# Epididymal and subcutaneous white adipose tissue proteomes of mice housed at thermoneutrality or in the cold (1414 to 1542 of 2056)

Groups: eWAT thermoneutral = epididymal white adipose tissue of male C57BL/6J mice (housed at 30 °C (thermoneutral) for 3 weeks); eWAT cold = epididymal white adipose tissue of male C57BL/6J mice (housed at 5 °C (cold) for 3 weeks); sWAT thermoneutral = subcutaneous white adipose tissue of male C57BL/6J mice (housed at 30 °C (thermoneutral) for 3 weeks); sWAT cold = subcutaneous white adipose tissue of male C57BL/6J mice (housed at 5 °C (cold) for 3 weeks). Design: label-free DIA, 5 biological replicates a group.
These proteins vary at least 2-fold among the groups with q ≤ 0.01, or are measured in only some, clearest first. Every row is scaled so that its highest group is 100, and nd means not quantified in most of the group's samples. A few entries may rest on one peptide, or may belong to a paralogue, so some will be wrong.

| gene | accession | eWAT thermoneutral | eWAT cold | sWAT thermoneutral | sWAT cold |
| --- | --- | --- | --- | --- | --- |
| Bcl2l13 | P59017 | 68 | 71 | 49 | 100 |
| Son | Q9QX47 | 48 | 60 | 100 | 79 |
| Afm | O89020 | 79 | 50 | 100 | 63 |
| Gca | Q8VC88 | 100 | 75 | 57 | 44 |
| Hacd2 | Q9D3B1 | 82 | 100 | 49 | 74 |
| Tapbp | Q9R233 | 74 | 53 | 100 | 48 |
| Taf6l | Q8R2K4 | 63 | 81 | 39 | 100 |
| Mtfr1l | Q9CWE0 | 57 | 77 | 50 | 100 |
| Mocs2 | Q9Z224 | 61 | 100 | 47 | 100 |
| Aqp1 | Q02013 | 100 | 69 | 60 | 47 |
| Farsa | Q8C0C7 | 41 | 92 | 66 | 100 |
| Hdac3 | O88895 | 76 | 41 | 100 | 57 |
| Pex19 | Q8VCI5 | 88 | 100 | 46 | 89 |
| Cd55 | Q61475 | 49 | 53 | 100 | 60 |
| Zc3h18 | Q0P678 | 41 | 61 | 100 | 81 |
| Krt18/Krt19/Krt15/… | P05784 | 100 | 86 | 30 | 29 |
| Gimap5 | Q8BWF2 | 38 | nd | 100 | 56 |
| Lyz2/Lyz1 | P08905 | 65 | 32 | 100 | 42 |
| Castor1 | Q9CWQ8 | 100 | 48 | 82 | 46 |
| Rpl22l1 | Q9D7S7 | 32 | 72 | 81 | 100 |
| Ptpmt1 | Q66GT5 | 68 | 77 | 48 | 100 |
| Haao | Q78JT3 | 100 | 32 | 58 | 39 |
| Rnps1 | Q99M28 | 41 | 68 | 100 | 75 |
| Apbb1ip | Q8R5A3 | 53 | 48 | 100 | 51 |
| Sacs | Q9JLC8 | 41 | 100 | 32 | 84 |
| Ubac1 | Q8VDI7 | 67 | 100 | 48 | 80 |
| Tifa | Q793I8 | 80 | 44 | 100 | 61 |
| Dmap1 | Q9JI44 | 29 | 47 | 100 | 71 |
| Lamb2 | Q61292 | 100 | 47 | 74 | 38 |
| Msl1 | Q6PDM1 | 28 | nd | 100 | nd |
| Atrn | Q9WU60 | 100 | 76 | 34 | 36 |
| Vrk1 | Q80X41 | 38 | 58 | 100 | 68 |
| Pm20d1 | Q8C165 | 61 | 49 | 44 | 100 |
| Trhde | Q8K093 | 100 | 69 | 35 | nd |
| Pdcd4 | Q61823 | 38 | 61 | 100 | 72 |
| Crtap | Q9CYD3 | 100 | 51 | 66 | 49 |
| Svep1 | A2AVA0 | 100 | 68 | 55 | 34 |
| Mrc2 | Q64449 | 62 | 50 | 100 | 70 |
| Mks1 | Q5SW45 | 100 | 60 | 58 | 38 |
| Ceacam2 | Q925P2 | 100 | 49 | 33 | 33 |
| Myl6b | Q8CI43 | 35 | 46 | 47 | 100 |
| Entpd6 | Q3U0P5 | 71 | 100 | 41 | 52 |
| Parm1 | Q923D3 | nd | 59 | 49 | 100 |
| Marchf6 | Q6ZQ89 | 100 | 97 | 45 | 54 |
| Gyg1 | Q9R062 | 48 | 51 | 46 | 100 |
| Hsd11b1 | P50172 | 86 | 48 | 100 | 76 |
| Dock10 | Q8BZN6 | 73 | 34 | 100 | 59 |
| Cdc5l | Q6A068 | 38 | 58 | 100 | 77 |
| Trnt1 | Q8K1J6 | 49 | 79 | 92 | 100 |
| Rnf17 | Q99MV7 | 41 | 53 | 48 | 100 |
| Celf2 | Q9Z0H4 | 100 | 64 | 84 | 50 |
| Fip1l1 | Q9D824 | 39 | 69 | 100 | 94 |
| Ak4 | Q9WUR9 | 35 | 43 | 29 | 100 |
| Synpo2l/Synpo2 | Q8BWB1 | nd | 23 | 51 | 100 |
| Larp1 | Q6ZQ58 | 47 | 99 | 94 | 100 |
| Gbp1/Gbp2 | Q01514 | 63 | 47 | 100 | 58 |
| Plin3 | Q9DBG5 | 39 | 57 | 81 | 100 |
| Prelp | Q9JK53 | 42 | 50 | 100 | 84 |
| Gprin3 | Q8BWS5 | 46 | 100 | 62 | 79 |
| Ptprcap | Q64697 | nd | nd | 27 | 100 |
| Igtp | Q9DCE9 | 48 | 48 | 100 | 74 |
| Bst1 | Q64277 | 50 | 42 | 100 | 50 |
| Prrg3 | Q6PAQ9 | 100 | 38 | 47 | 28 |
| Uqcc3 | Q8K2T4 | 54 | 91 | 47 | 100 |
| Cyp2d11 | P24457 | 81 | 70 | 48 | 100 |
| Wdr74 | Q8VCG3 | nd | 33 | 53 | 100 |
| Ctif | Q6PEE2 | 45 | 100 | 68 | 90 |
| Cdh11 | P55288 | 100 | 92 | 39 | 76 |
| Ddx5 | Q61656 | 40 | 98 | 100 | 100 |
| Oasl2 | Q9Z2F2 | 39 | nd | 100 | 64 |
| Echdc2 | Q3TLP5 | 67 | 100 | 49 | 95 |
| Slc8a2 | Q8K596 | 57 | 72 | 45 | 100 |
| Kmt2a | P55200 | nd | nd | 37 | 100 |
| Pxmp2 | P42925 | 100 | 94 | 53 | 49 |
| Rhbdf2 | Q80WQ6 | 69 | 55 | 100 | 36 |
| Vma22 | Q8VE99 | 45 | 79 | 75 | 100 |
| Acyp2 | P56375 | 62 | 59 | 44 | 100 |
| Chchd4 | Q8VEA4 | 40 | 52 | 37 | 100 |
| Flot1 | O08917 | 100 | 61 | 80 | 50 |
| Erp29 | P57759 | 100 | 54 | 76 | 49 |
| Nptn | P97300 | 100 | 78 | 62 | 49 |
| Tmem9 | Q9CR23 | 28 | 28 | 100 | nd |
| Elf4 | Q9Z2U4 | nd | nd | 100 | 27 |
| Tmem179b | Q9CY24 | 62 | 39 | 100 | 91 |
| Mrps14 | Q9CR88 | nd | 94 | 27 | 100 |
| Parvg | Q9ERD8 | nd | nd | 100 | 26 |
| Bok | O35425 | 100 | 50 | 39 | 44 |
| Rab19 | P35294 | nd | nd | 22 | 100 |
| Cmah | Q61419 | 51 | 32 | 100 | 66 |
| Nsd3 | Q6P2L6 | 100 | 44 | 75 | 45 |
| Obp1a | Q9D3H2 | nd | nd | 28 | 100 |
| Golt1b | Q9CR60 | 100 | 49 | 61 | 42 |
| Ppp1r37 | Q8BKR5 | 59 | 36 | 77 | 100 |
| Oma1 | Q9D8H7 | 86 | 100 | 49 | 74 |
| Fuom | Q8R2K1 | 56 | 68 | 49 | 100 |
| Bcl9l | Q67FY2 | 61 | 29 | 94 | 100 |
| Slc41a3 | Q921R8 | 91 | 39 | 100 | 66 |
| Pex10 | B1AUE5 | 83 | 100 | 41 | 80 |
| Zmiz2 | Q8CIE2 | nd | nd | 35 | 100 |
| Cyb5r2 | Q3KNK3 | nd | nd | 54 | 100 |
| Angptl4 | Q9Z1P8 | 35 | 100 | 63 | 75 |
| Mettl3 | Q8C3P7 | 45 | 26 | 100 | 50 |
| Ebpl | Q9D0P0 | 100 | 65 | 43 | 39 |
| Gpr89 | Q8BS95 | 100 | nd | 38 | 44 |
| Ifi204 | P0DOV2 | 64 | 50 | 100 | 69 |
| Cldn15 | Q9Z0S5 | 100 | 87 | 68 | 44 |
| Adissp | Q9D1K7 | 42 | 54 | 55 | 100 |
| Ltc4s | Q60860 | 93 | 100 | 42 | 95 |
| Aadac | Q99PG0 | 95 | 48 | 37 | 100 |
| Hdgfl3 | Q9JMG7 | 39 | 58 | 100 | 75 |
| Art3 | Q8R2G4 | 100 | 57 | 69 | 44 |
| Tkfc | Q8VC30 | 100 | 69 | 44 | 38 |
| Alox5ap | P30355 | 73 | 49 | 100 | 72 |
| Akap8 | Q9DBR0 | 38 | 95 | 100 | 94 |
| Ubap2 | Q91VX2 | 35 | 100 | 63 | 81 |
| Patj/Mpdz | Q63ZW7 | 100 | 83 | 48 | 57 |
| Dok2 | O70469 | 61 | 45 | 100 | 72 |
| Hck | P08103 | 51 | 41 | 100 | 78 |
| Abcb4 | P21440 | 86 | 100 | 40 | 84 |
| Rbm42 | Q91V81 | 32 | 75 | 100 | 92 |
| Bclaf1 | Q8K019 | 32 | 63 | 100 | 72 |
| Gck | P52792 | 47 | 39 | 27 | 100 |
| Trp53i11 | Q4QQM4 | 100 | 80 | 93 | 46 |
| Ints9 | Q8K114 | 100 | 68 | 72 | 47 |
| Ppan | Q91YU8 | nd | 30 | 100 | nd |
| Drap1 | Q9D6N5 | 41 | 61 | 100 | 77 |
| Podxl | Q9R0M4 | 79 | 100 | 47 | 75 |
| Rbm26 | Q6NZN0 | 37 | 73 | 100 | 97 |
| Dmac2l | Q9CRA7 | 64 | 84 | 46 | 100 |